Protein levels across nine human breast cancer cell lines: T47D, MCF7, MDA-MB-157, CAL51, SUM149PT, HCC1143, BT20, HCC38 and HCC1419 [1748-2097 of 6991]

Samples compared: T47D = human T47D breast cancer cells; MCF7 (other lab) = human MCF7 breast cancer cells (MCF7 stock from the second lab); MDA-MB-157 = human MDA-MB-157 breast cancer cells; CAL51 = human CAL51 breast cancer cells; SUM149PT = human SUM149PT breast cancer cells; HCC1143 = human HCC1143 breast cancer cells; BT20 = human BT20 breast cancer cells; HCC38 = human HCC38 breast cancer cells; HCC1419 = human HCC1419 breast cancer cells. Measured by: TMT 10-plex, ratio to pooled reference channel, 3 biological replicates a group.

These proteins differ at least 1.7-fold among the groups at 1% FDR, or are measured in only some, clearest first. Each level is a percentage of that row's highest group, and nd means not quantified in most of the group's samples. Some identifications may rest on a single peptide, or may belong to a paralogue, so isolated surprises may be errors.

symbol	protein name	T47D	MCF7 (other lab)	MDA-MB-157	CAL51	SUM149PT	HCC1143	BT20	HCC38	HCC1419
WBP2	WW domain-binding protein 2	100	56	63	25	45	45	29	36	25
FRAS1	Extracellular matrix organizing protein FRAS1	30	47	100	74	81	94	58	36	39
PAGE5	P antigen family member 5	20	15	100	20	25	26	19	16	15
RPP25	Ribonuclease P protein subunit p25	43	83	33	38	100	78	100	74	50
MREG	Melanoregulin	44	100	27	33	40	35	38	44	49
SOCS2	Suppressor of cytokine signaling 2	23	41	43	35	100	72	42	49	51
HIST2H2AB	histone cluster 2, H2ab	67	100	40	56	54	53	32	20	47
FRMD5	FERM domain-containing protein 5	24	43	46	27	55	100	45	41	23
EVPL	Envoplakin	100	76	35	32	41	84	82	82	50
ADAM15	Disintegrin and metalloproteinase domain-containing protein 15	100	48	36	32	45	46	49	42	28
RFX7	DNA-binding protein RFX7	39	54	47	100	36	45	47	40	30
OSBPL6	Oxysterol-binding protein-related protein 6	33	26	94	28	47	100	49	43	59
CHCHD6	MICOS complex subunit MIC25	62	50	48	61	29	48	52	38	100
LMCD1	LIM and cysteine-rich domains protein 1	100	41	60	37	28	100	70	44	59
LGALS3	Galectin-3	51	100	50	34	53	56	37	60	51
SLC39A10	Zinc transporter ZIP10	30	35	59	100	34	58	40	43	38
ATP8A1	Phospholipid-transporting ATPase IA	55	36	30	75	29	41	29	40	100
NDOR1	NADPH-dependent diflavin oxidoreductase 1	64	44	37	29	33	50	100	49	41
TAF15	TATA-binding protein-associated factor 2N	100	55	59	73	49	88	57	97	36
ICOSLG	ICOS ligand	47	39	100	21	30	55	29	32	62
ELFN1	Protein ELFN1	20	29	100	39	25	25	26	20	20
MIS18A	Protein Mis18-alpha	54	53	70	100	83	95	71	70	35
MACF1	Microtubule-actin cross-linking factor 1, isoforms 1/2/3/4/5	35	54	69	74	60	91	100	92	72
ABCC4	ATP-binding cassette sub-family C member 4	23	27	100	73	71	61	30	52	25
PDK3	[Pyruvate dehydrogenase (acetyl-transferring)] kinase isozyme 3, mitochondrial	45	95	47	42	56	50	33	43	100
RANBP6	Ran-binding protein 6	54	35	53	40	41	42	45	100	36
LUZP1	Leucine zipper protein 1	39	38	81	60	100	63	74	59	37
PDLIM2	PDZ and LIM domain protein 2	47	32	26	27	100	80	74	48	54
NIPSNAP1	Protein NipSnap homolog 1	77	80	70	58	47	53	48	29	100
PTPRE	Receptor-type tyrosine-protein phosphatase epsilon	29	68	57	26	100	52	42	44	35
PNPLA6	Patatin-like phospholipase domain-containing protein 6	42	36	100	38	72	51	50	41	48
VAV1	Proto-oncogene vav	26	18	20	22	19	100	26	24	21
MTF2	Metal-response element-binding transcription factor 2	37	36	43	100	59	52	48	57	37
SDC3	Syndecan-3	47	94	100	75	46	66	33	41	24
CTNNA1	Catenin alpha-1	100	73	36	51	78	70	90	92	88
RFK	Riboflavin kinase	28	38	27	93	100	48	42	51	53
PARL	Presenilin-associated rhomboid-like protein, mitochondrial	100	35	36	26	32	23	28	31	27
DNLZ	DNL-type zinc finger protein	54	100	27	42	40	59	54	39	61
AKAP17A	A-kinase anchor protein 17A	70	75	100	75	58	50	54	33	60
UNC13B	Protein unc-13 homolog B	49	54	31	44	29	45	39	38	100
ARHGEF38	Rho guanine nucleotide exchange factor 38	100	26	33	30	50	30	31	31	80
CIB1	Calcium and integrin-binding protein 1	72	58	36	32	37	52	50	43	100
NUCKS1	Nuclear ubiquitous casein and cyclin-dependent kinase substrate 1	55	100	54	52	41	48	45	31	52
SLC43A2	Large neutral amino acids transporter small subunit 4	74	100	43	82	26	59	41	44	29
TRIP10	Cdc42-interacting protein 4	41	32	66	32	100	61	82	47	38
SLC29A2	Equilibrative nucleoside transporter 2	100	34	23	19	34	36	27	34	25
TSPYL4	Testis-specific Y-encoded-like protein 4	30	68	33	36	24	29	40	33	100
UNC13D	Protein unc-13 homolog D	100	35	35	29	48	67	92	48	34
CWF19L1	CWF19-like protein 1	100	59	56	79	59	76	34	52	45
PDP1	[Pyruvate dehydrogenase [acetyl-transferring]]-phosphatase 1, mitochondrial	31	35	60	34	63	55	53	57	100
GDAP1	Ganglioside-induced differentiation-associated protein 1	46	100	35	29	58	39	37	73	39
TNS3	Tensin-3	81	35	79	90	63	94	100	62	67
GATSL2	GATS protein-like 2	40	40	57	100	24	31	32	27	32
AKAP1	A-kinase anchor protein 1, mitochondrial	49	100	37	50	47	55	40	58	35
EPHB3	Ephrin type-B receptor 3	100	49	45	31	30	45	42	36	54
ANTXR1	Anthrax toxin receptor 1	27	25	100	40	52	60	47	52	23
CDK5	Cyclin-dependent kinase 5	48	56	100	49	66	74	70	33	60
ATP11A	Phospholipid-transporting ATPase IH	33	52	55	100	66	80	72	49	31
ITPR2	Inositol 1,4,5-trisphosphate-gated calcium channel ITPR2	77	51	38	38	45	43	40	37	100
ZNF16	Zinc finger protein 16	27	37	28	34	23	31	31	22	100
KSR1	Kinase suppressor of Ras 1	27	68	95	100	46	46	33	47	34
BCCIP	BRCA2 and CDKN1A-interacting protein	35	35	36	46	44	39	34	100	40
PLBD2	Putative phospholipase B-like 2	60	62	64	47	33	37	47	61	100
CEBPB	CCAAT/enhancer-binding protein beta	34	54	46	31	100	59	65	55	52
DIAPH2	Protein diaphanous homolog 2	41	62	31	48	71	58	49	100	31
RAB29	Ras-related protein Rab-7L1	71	69	82	52	71	37	58	35	100
CMC4	C-x(9)-C motif containing 4	34	55	100	47	59	62	52	36	38
ALDH3B1	Aldehyde dehydrogenase family 3 member B1	74	40	90	47	47	53	37	100	29
JAK1	Tyrosine-protein kinase JAK1	100	70	75	34	64	46	73	43	60
DPF1	Zinc finger protein neuro-d4	27	38	100	23	26	62	52	33	35
TLE4	Transducin-like enhancer protein 4	20	40	86	27	100	32	56	49	72
UBE2L6	Ubiquitin/ISG15-conjugating enzyme E2 L6	96	26	60	24	83	46	63	100	37
ESYT2	Extended synaptotagmin-2	44	62	39	36	39	69	100	46	63
THEM4	Acyl-coenzyme A thioesterase THEM4	97	42	62	57	32	100	32	40	63
ABCB9	ABC-type oligopeptide transporter ABCB9	29	33	31	18	19	28	27	22	100
TEAD1	Transcriptional enhancer factor TEF-1	25	24	57	30	43	30	100	35	23
CHN1	N-chimaerin	24	71	100	32	62	64	34	48	31
COA4	Cytochrome c oxidase assembly factor 4 homolog, mitochondrial	100	45	65	44	40	33	24	45	23
HPSE	Heparanase	16	20	41	61	54	100	29	40	22
WDR53	WD repeat-containing protein 53	100	28	43	41	44	38	36	22	47
BET1L	BET1-like protein	46	32	40	40	38	29	53	33	100
GK5	Glycerol kinase 5	100	36	36	28	33	51	35	46	68
EZR	Ezrin	43	41	37	85	44	60	54	43	100
ZHX1	Zinc fingers and homeoboxes protein 1	61	53	67	37	41	49	34	53	100
SEC14L1	SEC14-like protein 1	100	77	88	69	32	68	46	94	86
CACHD1	VWFA and cache domain-containing protein 1	26	38	84	100	45	68	30	32	34
SHCBP1	SHC SH2 domain-binding protein 1	39	37	38	59	49	54	100	86	36
LONRF2	LON peptidase N-terminal domain and RING finger protein 2	45	100	26	32	30	29	28	26	55
MAGEA10	Melanoma-associated antigen 10	20	11	30	13	14	21	15	100	15
PVR	Poliovirus receptor	35	32	29	45	44	59	100	59	38
ZCCHC24	Zinc finger CCHC domain-containing protein 24	32	26	100	20	30	26	23	27	22
DACH1	dachshund homolog 1 (Drosophila)	19	34	18	100	16	30	22	16	65
SMYD2	N-lysine methyltransferase SMYD2	100	35	60	51	51	80	70	45	39
HMGN3	High mobility group nucleosome-binding domain-containing protein 3	41	64	65	100	54	74	35	48	88
NAE1	NEDD8-activating enzyme E1 regulatory subunit	38	33	36	50	65	58	100	56	56
ATM	Serine-protein kinase ATM	100	37	65	58	36	50	48	59	42
SH3BGRL2	SH3 domain-binding glutamic acid-rich-like protein 2	29	81	18	53	33	42	45	21	100
SIGIRR	Single Ig IL-1-related receptor	76	100	30	29	55	68	54	35	79
ANLN	Anillin	45	37	81	60	66	85	100	57	38
VEPH1	Ventricular zone-expressed PH domain-containing protein homolog 1	100	13	23	19	13	15	13	15	17
GRAMD4	GRAM domain-containing protein 4	54	58	35	39	29	69	31	37	100
NME7	Nucleoside diphosphate kinase homolog 7	82	38	35	58	52	63	43	100	46
TENM2	Teneurin-2	29	18	100	23	30	25	26	24	24
RAB3A	Ras-related protein Rab-3A	34	73	100	31	45	38	41	30	98
CES2	Cocaine esterase	42	31	45	26	36	38	100	50	56
LDLR	Low-density lipoprotein receptor	35	51	62	71	100	69	53	52	65
UQCC1	Ubiquinol-cytochrome c reductase complex assembly factor 1	39	29	35	35	29	43	39	32	100
DUSP6	Dual specificity protein phosphatase 6	12	5	11	100	11	19	6	13	11
ARHGAP21	Rho GTPase-activating protein 21	38	37	59	52	55	100	81	74	40
CDCA3	Cell division cycle-associated protein 3	33	45	43	62	100	59	98	66	43
PGLS	6-phosphogluconolactonase	48	38	100	41	57	66	57	37	80
TJP1	Tight junction protein 1	50	56	37	75	100	65	96	60	40
DDAH1	N(G),N(G)-dimethylarginine dimethylaminohydrolase 1	54	41	37	58	38	69	100	88	81
SPINT2	Kunitz-type protease inhibitor 2	57	78	29	39	56	100	62	66	69
GLI4	Zinc finger protein GLI4	37	42	38	36	42	100	31	22	23
NFAT5	Nuclear factor of activated T-cells 5	38	40	56	44	100	56	91	66	44
FITM2	Acyl-coenzyme A diphosphatase FITM2	50	50	42	31	36	35	87	73	100
TNS1	Tensin-1	32	38	26	31	50	26	48	100	64
MPDZ	Multiple PDZ domain protein	36	42	59	73	56	50	46	100	44
NMNAT3	Nicotinamide/nicotinic acid mononucleotide adenylyltransferase 3	100	28	28	41	32	35	20	27	17
HSPH1	Heat shock protein 105 kDa	37	61	37	63	60	50	100	71	46
HEBP2	Heme-binding protein 2	52	63	35	37	44	51	43	49	100
PIEZO1	Piezo-type mechanosensitive ion channel component 1	49	83	35	42	72	46	100	54	37
SLPI	Antileukoproteinase	17	16	26	21	100	43	42	41	21
ARHGAP32	Rho GTPase-activating protein 32	100	49	45	36	87	47	63	40	71
FOXC1	Forkhead box protein C1	24	38	33	100	40	90	27	59	15
HIP1R	Huntingtin-interacting protein 1-related protein	53	58	36	54	35	72	60	49	100
PRRT3	Proline-rich transmembrane protein 3	27	100	31	24	13	30	30	31	50
JUP	Junction plakoglobin	85	51	38	38	91	91	58	100	63
SLFN5	Schlafen family member 5	68	52	39	30	100	98	32	81	31
TLK2	Serine/threonine-protein kinase tousled-like 2	44	100	53	47	41	43	38	43	36
VPS13C	Intermembrane lipid transfer protein VPS13C	93	66	64	62	37	89	97	57	100
GULP1	PTB domain-containing engulfment adapter protein 1	24	31	98	100	55	48	42	71	23
EXT1	Exostosin-1	40	31	100	58	89	65	76	63	55
BDH2	Dehydrogenase/reductase SDR family member 6	79	24	66	100	50	41	24	51	29
SLC30A4	Probable proton-coupled zinc antiporter SLC30A4	88	33	100	16	51	63	47	64	88
DIPK1A	Divergent protein kinase domain 1A	31	27	69	42	33	62	84	55	100
DMTN	Dematin	38	35	29	46	65	30	100	30	31
NR2F2	COUP transcription factor 2	56	100	28	87	41	36	47	22	61
BCAS3	BCAS3 microtubule associated cell migration factor	97	100	90	42	40	71	30	58	86
RBBP8	DNA endonuclease RBBP8	59	52	48	55	41	72	42	100	31
CKAP2	Cytoskeleton-associated protein 2	38	46	43	59	88	75	100	80	39
ITPR3	Inositol 1,4,5-trisphosphate-gated calcium channel ITPR3	55	76	46	36	83	75	75	65	100
OSBPL5	Oxysterol-binding protein-related protein 5	68	62	100	30	59	51	44	42	65
SSH3	Protein phosphatase Slingshot homolog 3	100	67	33	38	38	35	43	34	85
ZGPAT	Zinc finger CCCH-type with G patch domain-containing protein	32	53	35	40	50	32	41	35	100
PTTG1IP	Pituitary tumor-transforming gene 1 protein-interacting protein	33	32	56	35	71	100	36	41	34
ARHGEF2	Rho guanine nucleotide exchange factor 2	71	38	73	46	99	100	70	90	46
CD47	Leukocyte surface antigen CD47	64	93	73	61	100	63	57	53	31
RGL2	Ral guanine nucleotide dissociation stimulator-like 2	48	51	45	34	37	45	46	46	100
FYCO1	FYVE and coiled-coil domain-containing protein 1	98	63	38	53	40	71	68	55	100
CBR3	Carbonyl reductase [NADPH] 3	51	35	100	87	60	70	97	47	43
PUDP	Pseudouridine-5'-phosphatase	40	53	52	100	38	36	29	42	38
RB1	Retinoblastoma-associated protein	55	68	40	94	38	70	81	100	43
DNAJC10	DnaJ homolog subfamily C member 10	38	37	45	43	52	100	67	66	49
CD63	CD63 antigen	36	56	59	39	52	33	39	52	100
RAB2B	Ras-related protein Rab-2B	33	81	94	60	68	83	63	100	90
RMND1	Required for meiotic nuclear division protein 1 homolog	95	100	35	41	34	43	32	34	47
RAB31	Ras-related protein Rab-31	34	82	92	33	100	80	75	64	40
PC	Pyruvate carboxylase, mitochondrial	61	100	59	45	37	54	52	64	98
NDRG2	Protein NDRG2	100	76	75	38	83	55	54	28	75
SASH1	SAM and SH3 domain-containing protein 1	60	51	36	40	29	68	65	30	100
AURKA	Aurora kinase A	37	41	84	46	100	45	66	53	59
AIF1L	Allograft inflammatory factor 1-like	65	100	33	51	55	57	99	54	45
FAM114A1	Protein NOXP20	43	34	87	31	45	63	34	94	100
AKAP8	A-kinase anchor protein 8	35	48	44	51	51	100	45	53	51
PI4K2B	Phosphatidylinositol 4-kinase type 2-beta	39	49	36	41	32	31	34	29	100
PNPT1	Polyribonucleotide nucleotidyltransferase 1, mitochondrial	36	48	43	100	60	50	55	44	41
FRMD3	FERM domain-containing protein 3	29	35	28	23	26	100	25	78	23
CBX3	Chromobox protein homolog 3	49	100	48	59	57	51	47	43	35
SUMO3	Small ubiquitin-related modifier 3	49	56	87	32	41	100	55	41	48
CDC7	Cell division cycle 7-related protein kinase	29	37	43	86	59	48	39	100	29
PTPN2	Tyrosine-protein phosphatase non-receptor type 2	33	40	55	44	100	49	50	68	36
PDE4B	3',5'-cyclic-AMP phosphodiesterase 4B	20	23	100	19	55	18	24	20	25
CYP2U1	Cytochrome P450 2U1	66	48	99	64	66	40	32	30	100
CASP3	Caspase-3	41	28	53	100	76	61	80	52	63
MGAT5B	Alpha-1,6-mannosylglycoprotein 6-beta-N-acetylglucosaminyltransferase B	14	28	100	25	31	38	36	28	23
FERMT2	Fermitin family homolog 2	40	38	72	93	55	71	49	100	38
WWC3	Protein WWC3	100	35	50	31	36	32	34	28	44
MBOAT7	membrane bound O-acyltransferase domain containing 7	46	82	96	38	45	61	100	60	58
VAT1	Synaptic vesicle membrane protein VAT-1 homolog	59	49	100	38	80	52	45	89	41
ASS1	Argininosuccinate synthase	74	51	89	51	69	100	88	52	35
MED23	Mediator of RNA polymerase II transcription subunit 23	36	92	66	91	85	85	81	87	100
OPA1	Dynamin-like GTPase OPA1, mitochondrial	100	56	45	40	58	45	36	44	45
RIPK2	Receptor-interacting serine/threonine-protein kinase 2	39	36	36	100	48	48	37	70	68
PCP4L1	Purkinje cell protein 4-like protein 1	100	16	19	8	14	9	9	12	18
APOL2	Apolipoprotein L2	49	34	100	41	66	47	70	59	69
CAND1	Cullin-associated NEDD8-dissociated protein 1	51	51	40	40	36	100	38	43	45
FAM118B	Protein FAM118B	72	27	57	100	57	56	47	30	25
FAHD2B	Oxaloacetate tautomerase FAHD2B, mitochondrial	100	24	89	48	30	32	100	97	66
SUSD2	Sushi domain-containing protein 2	37	25	100	26	31	77	32	41	47
MYORG	Myogenesis-regulating glycosidase	57	38	30	100	24	57	35	34	32
ATF6B	Cyclic AMP-dependent transcription factor ATF-6 beta	58	51	33	54	51	47	50	100	35
NPR3	Atrial natriuretic peptide receptor 3	21	22	100	8	17	25	19	69	16
SDCBP2	Syntenin-2	23	26	28	21	38	54	84	100	35
ARPC1A	Actin-related protein 2/3 complex subunit 1A	35	40	41	40	28	100	45	56	65
SKA3	Spindle and kinetochore-associated protein 3	42	54	45	58	100	71	85	66	32
PLPP1	Phospholipid phosphatase 1	60	55	100	57	28	33	24	62	54
HMGCR	3-hydroxy-3-methylglutaryl-coenzyme A reductase	42	100	34	88	33	39	39	66	45
TMEM184C	Transmembrane protein 184C	45	51	34	40	26	33	100	38	60
PML	Protein PML	50	51	74	37	100	64	80	87	48
OPHN1	Oligophrenin-1	42	42	34	55	37	77	100	35	58
RAD51C	DNA repair protein RAD51 homolog 3	54	100	62	89	48	54	49	57	32
TP53I11	Tumor protein p53-inducible protein 11	86	54	51	32	28	76	35	31	100
SH3TC2	SH3 domain and tetratricopeptide repeat-containing protein 2	9	12	16	14	100	58	72	17	16
TFAP2C	Transcription factor AP-2 gamma	80	80	49	29	90	65	82	40	100
CYP1B1	Cytochrome P450 1B1	31	53	100	27	78	32	39	57	32
MYO10	Unconventional myosin-X	43	37	97	37	53	100	82	97	75
FRA10AC1	Protein FRA10AC1	100	61	78	75	78	54	33	50	39
HAUS6	HAUS augmin-like complex subunit 6	41	43	59	59	100	44	60	47	37
WWOX	WW domain-containing oxidoreductase	43	100	26	42	52	42	65	38	39
SPIRE1	Protein spire homolog 1	26	42	100	46	67	49	37	50	50
FNDC3B	Fibronectin type III domain-containing protein 3B	57	37	62	76	89	66	100	82	42
MKI67	Proliferation marker protein Ki-67	49	79	59	100	96	81	57	65	37
NDST1	Bifunctional heparan sulfate N-deacetylase/N-sulfotransferase 1	85	40	67	41	41	41	37	39	100
ITGB8	Integrin beta-8	25	28	30	50	100	63	47	40	36
FGF2	Fibroblast growth factor 2	20	25	50	29	29	48	24	100	29
SCML2	Sex comb on midleg-like protein 2	100	66	82	80	85	69	90	82	34
ETHE1	Persulfide dioxygenase ETHE1, mitochondrial	60	34	34	68	49	92	67	42	100
HDDC3	Guanosine-3',5'-bis(diphosphate) 3'-pyrophosphohydrolase MESH1	100	75	28	32	43	38	30	34	32
HK1	Hexokinase-1	77	71	60	37	62	50	45	56	100
MGMT	Methylated-DNA--protein-cysteine methyltransferase	54	100	33	43	51	59	30	42	37
ARHGAP35	Rho GTPase-activating protein 35	100	56	45	73	33	49	65	53	66
SIK1	Serine/threonine-protein kinase SIK1	29	56	98	51	100	94	94	92	38
KIAA0513	Uncharacterized protein KIAA0513	89	65	36	28	26	28	48	40	100
CENPH	Centromere protein H	64	57	57	100	48	67	51	53	35
ESD	S-formylglutathione hydrolase	86	90	70	100	69	97	38	92	42
NOL4L	Nucleolar protein 4-like	22	53	91	49	55	48	30	100	32
ZNF114	Zinc finger protein 114	19	100	34	52	32	68	43	43	27
MTSS2	Protein MTSS 2	39	68	47	32	51	40	100	44	35
SMPDL3A	Cyclic GMP-AMP phosphodiesterase SMPDL3A	36	45	25	24	26	34	29	23	100
SURF1	surfeit 1	100	61	38	41	34	40	40	32	57
ACP3	Prostatic acid phosphatase	17	26	19	27	18	21	47	21	100
OS9	Protein OS-9	100	79	50	41	43	56	38	63	72
RPRD1A	Regulation of nuclear pre-mRNA domain-containing protein 1A	45	63	37	63	43	61	33	100	41
BACC1	BPTF-associated chromatin complex component 1	36	75	60	100	71	47	24	37	39
NAA40	N-alpha-acetyltransferase 40	74	54	38	94	55	41	52	60	100
CDC42BPG	Serine/threonine-protein kinase MRCK gamma	69	75	34	34	52	51	84	64	100
VPS37C	Vacuolar protein sorting-associated protein 37C	100	81	41	44	29	36	34	26	34
ARL15	ADP-ribosylation factor-like protein 15	100	89	75	58	30	36	28	63	43
TRIM37	E3 ubiquitin-protein ligase TRIM37	40	100	37	42	34	40	28	37	34
MAP7D1	MAP7 domain-containing protein 1	36	39	100	51	100	58	72	59	58
RALGAPA2	Ral GTPase-activating protein subunit alpha-2	38	67	38	42	89	51	46	38	100
RAP2C	Ras-related protein Rap-2c	37	100	34	37	33	38	63	39	58
PRELP	Prolargin	16	15	21	17	21	100	23	22	20
PANK3	Pantothenate kinase 3	53	48	42	53	100	36	43	55	41
LDAF1	Lipid droplet assembly factor 1	100	56	33	25	78	53	64	53	71
SH3BP5	SH3 domain-binding protein 5	38	100	56	47	28	37	52	43	45
RAB25	Ras-related protein Rab-25	100	73	28	26	44	57	72	59	51
LBR	Delta(14)-sterol reductase LBR	58	44	81	82	76	54	72	100	37
TCP11L1	T-complex protein 11-like protein 1	40	30	57	33	100	60	73	36	49
CDH3	Cadherin-3	35	36	29	39	83	59	100	94	43
CD81	CD81 antigen	32	38	100	44	44	63	53	38	39
USP43	Ubiquitin carboxyl-terminal hydrolase 43	50	44	31	29	86	66	100	42	41
S100A11	Protein S100-A11	70	78	46	37	80	100	70	59	54
ZNF771	Zinc finger protein 771	34	44	70	100	28	51	51	28	46
PDHB	Pyruvate dehydrogenase E1 component subunit beta, mitochondrial	100	45	52	58	46	47	49	36	57
MYL6	Myosin light polypeptide 6	48	41	37	59	60	100	90	64	58
TTC28	Tetratricopeptide repeat protein 28	70	44	94	100	34	51	30	38	38
GKAP1	G kinase-anchoring protein 1	24	98	38	67	63	46	35	43	100
H1-4	Histone H1.4	61	78	53	100	51	58	36	37	65
APPBP2	Amyloid protein-binding protein 2	41	100	48	41	30	35	35	37	36
PTK6	Protein-tyrosine kinase 6	85	32	37	26	56	52	78	30	100
TTC39B	Tetratricopeptide repeat protein 39B	100	44	50	34	84	40	36	55	58
FARP1	FERM, ARHGEF and pleckstrin domain-containing protein 1	54	41	65	76	35	61	33	47	100
ETFA	Electron transfer flavoprotein subunit alpha, mitochondrial	71	83	52	52	42	38	69	69	100
GNA11	Guanine nucleotide-binding protein subunit alpha-11	26	46	75	57	49	60	59	60	100
CAB39L	Calcium-binding protein 39-like	100	49	37	32	31	31	38	34	59
SUCLG2	Succinate--CoA ligase [GDP-forming] subunit beta, mitochondrial	86	77	49	37	57	52	69	50	100
ST3GAL6	Type 2 lactosamine alpha-2,3-sialyltransferase	30	11	69	13	100	54	33	33	15
CEP170B	Centrosomal protein of 170 kDa protein B	49	50	55	36	55	100	67	60	60
LAP3	Cytosol aminopeptidase	38	52	48	38	46	37	57	49	100
PLXNA3	Plexin-A3	55	100	67	37	72	61	64	45	92
USP3	Ubiquitin carboxyl-terminal hydrolase 3	45	69	39	100	40	48	49	36	46
VPS39	Vam6/Vps39-like protein	100	57	70	51	54	51	42	37	70
SCFD2	Sec1 family domain-containing protein 2	63	50	69	66	31	55	63	49	100
CTBS	Di-N-acetylchitobiase	53	37	33	31	25	29	27	44	100
PKP3	Plakophilin-3	66	55	36	34	54	82	100	92	70
STXBP5	Syntaxin-binding protein 5	32	53	52	37	44	54	50	100	65
AHNAK	Neuroblast differentiation-associated protein AHNAK	100	43	72	73	44	77	58	63	38
GNG12	Guanine nucleotide-binding protein G(I)/G(S)/G(O) subunit gamma-12	40	36	63	45	51	78	100	56	56
REPIN1	DNA-binding protein REPIN1	40	52	31	84	50	61	100	41	85
LRP8	Low-density lipoprotein receptor-related protein 8	33	39	64	46	100	37	48	35	27
CBX7	Chromobox protein homolog 7	56	42	38	26	43	100	53	41	39
SLC25A16	Solute carrier family 25 member 16	67	48	38	44	27	44	33	44	100
PIP4P1	Type 1 phosphatidylinositol 4,5-bisphosphate 4-phosphatase	29	75	51	54	53	59	64	37	100
COX6C	Cytochrome c oxidase subunit 6C	67	100	36	53	49	44	38	38	75
DNMBP	Dynamin-binding protein	35	100	89	86	55	67	59	59	56
SOAT1	Sterol O-acyltransferase 1	49	39	98	75	100	58	61	78	31
FHOD1	FH1/FH2 domain-containing protein 1	56	33	52	35	58	48	100	49	49
VAPB	Vesicle-associated membrane protein-associated protein B/C	48	70	56	37	56	42	65	47	100
PDXDC1	Pyridoxal-dependent decarboxylase domain-containing protein 1	85	73	53	42	43	33	53	61	100
GUCD1	Protein GUCD1	40	34	41	36	40	43	45	46	100
LMF1	Lipase maturation factor 1	41	56	38	26	16	51	21	25	100
GINS3	DNA replication complex GINS protein PSF3	56	72	49	68	100	71	57	85	36
ZDHHC3	Palmitoyltransferase ZDHHC3	50	46	44	24	40	57	53	39	100
CTSS	Cathepsin S	21	23	42	38	86	31	30	100	23
ABRACL	Costars family protein ABRACL	38	73	28	37	100	93	61	74	75
LRR1	Leucine-rich repeat protein 1	47	52	46	59	61	51	55	100	30
ECHS1	Enoyl-CoA hydratase, mitochondrial	57	82	54	44	42	48	38	100	68
SH3GLB1	Endophilin-B1	40	33	75	38	64	47	42	100	59
PEX6	Peroxisomal ATPase PEX6	72	27	46	36	50	42	54	56	100
TSPAN15	Tetraspanin-15	75	100	82	31	56	60	71	51	93
KIF18B	Kinesin-like protein KIF18B	39	36	55	65	100	71	67	56	29
B3GNT3	N-acetyllactosaminide beta-1,3-N-acetylglucosaminyltransferase 3	22	34	25	28	58	88	100	25	34
MAOB	Amine oxidase [flavin-containing] B	14	100	12	18	12	12	11	11	22
SEPTIN10	Septin-10	55	35	75	68	79	58	100	62	80
IPO4	Importin-4	42	81	42	100	38	55	51	54	54
CDK14	Cyclin-dependent kinase 14	31	34	70	28	100	80	59	58	48
SLC35D2	Nucleotide sugar transporter SLC35D2	22	39	100	47	47	54	58	79	27
CYRIA	CYFIP-related Rac1 interactor A	46	37	26	22	29	30	100	30	39
UPP1	Uridine phosphorylase 1	29	27	57	37	51	100	94	89	34
QNG1	Queuosine 5'-phosphate N-glycosylase/hydrolase	48	76	91	83	45	70	36	62	100
MAGED2	Melanoma-associated antigen D2	100	66	66	49	47	49	48	37	86
SLC39A13	Zinc transporter ZIP13	48	25	100	29	67	44	55	71	49
KITLG	Kit ligand	58	65	41	100	26	50	31	35	72
ZCCHC2	Zinc finger CCHC domain-containing protein 2	48	55	34	81	58	61	46	100	50
ARHGAP18	Rho GTPase-activating protein 18	63	42	58	69	48	70	35	100	61
PYGB	Glycogen phosphorylase, brain form	37	55	63	46	75	100	36	93	51
PDCD5	Programmed cell death protein 5	40	45	100	60	59	54	50	49	37
WARS2	Tryptophan--tRNA ligase, mitochondrial	45	45	50	65	61	35	100	33	73
COLGALT1	Procollagen galactosyltransferase 1	43	37	100	49	73	72	83	47	59
ZNF687	Zinc finger protein 687	49	100	45	41	48	61	57	34	56
TRAF2	TNF receptor-associated factor 2	51	46	37	41	48	48	53	37	100
DHRS4	Dehydrogenase/reductase SDR family member 4	32	100	43	49	33	47	29	43	61
HSPB8	Heat shock protein beta-8	100	97	42	27	28	31	68	41	28
ATG4A	Cysteine protease ATG4A	47	50	47	29	30	36	100	69	74
DPY19L4	Probable C-mannosyltransferase DPY19L4	38	55	45	34	31	39	39	46	100
AIFM2	Ferroptosis suppressor protein 1	29	63	50	34	90	54	75	100	42
DHX40	Probable ATP-dependent RNA helicase DHX40	58	100	42	59	34	44	41	50	41
WDHD1	WD repeat and HMG-box DNA-binding protein 1	52	66	38	87	74	70	41	100	35
CDC42EP3	Cdc42 effector protein 3	43	27	49	34	41	60	100	39	34
FBXO3	F-box only protein 3	86	41	38	42	100	91	67	43	44
SREBF1	Sterol regulatory element-binding protein 1	52	48	36	40	43	47	32	37	100
ATP8B1	Phospholipid-transporting ATPase IC	56	81	32	69	51	56	71	61	100
ATP9A	Probable phospholipid-transporting ATPase IIA	33	75	67	54	51	50	75	35	100
ZFYVE21	Zinc finger FYVE domain-containing protein 21	58	100	43	53	36	46	38	44	48
CTSB	Cathepsin B	61	38	58	34	50	80	32	100	46
RAB8B	Ras-related protein Rab-8B	39	45	61	100	99	66	64	53	31
MIF4GD	MIF4G domain-containing protein	100	35	47	35	48	54	48	41	38
MAP2	Microtubule-associated protein 2	69	63	51	55	31	100	32	72	37
FMNL3	Formin-like protein 3	25	27	100	48	46	52	34	46	37
PPT1	Palmitoyl-protein thioesterase 1	73	44	44	39	34	42	31	55	100
STIP1	Stress-induced-phosphoprotein 1	60	56	47	51	43	37	40	49	100
AKAP11	A-kinase anchor protein 11	45	65	57	41	38	46	65	100	45
RBPMS	RNA-binding protein with multiple splicing	41	80	32	78	32	33	28	29	100
PLCG2	1-phosphatidylinositol 4,5-bisphosphate phosphodiesterase gamma-2	58	97	49	40	90	55	86	100	36
HS1BP3	HCLS1-binding protein 3	50	44	77	38	45	49	39	37	100
VAMP8	Vesicle-associated membrane protein 8	53	58	32	36	53	57	65	70	100
RNMT	mRNA cap guanine-N(7) methyltransferase	49	37	49	47	100	58	48	48	43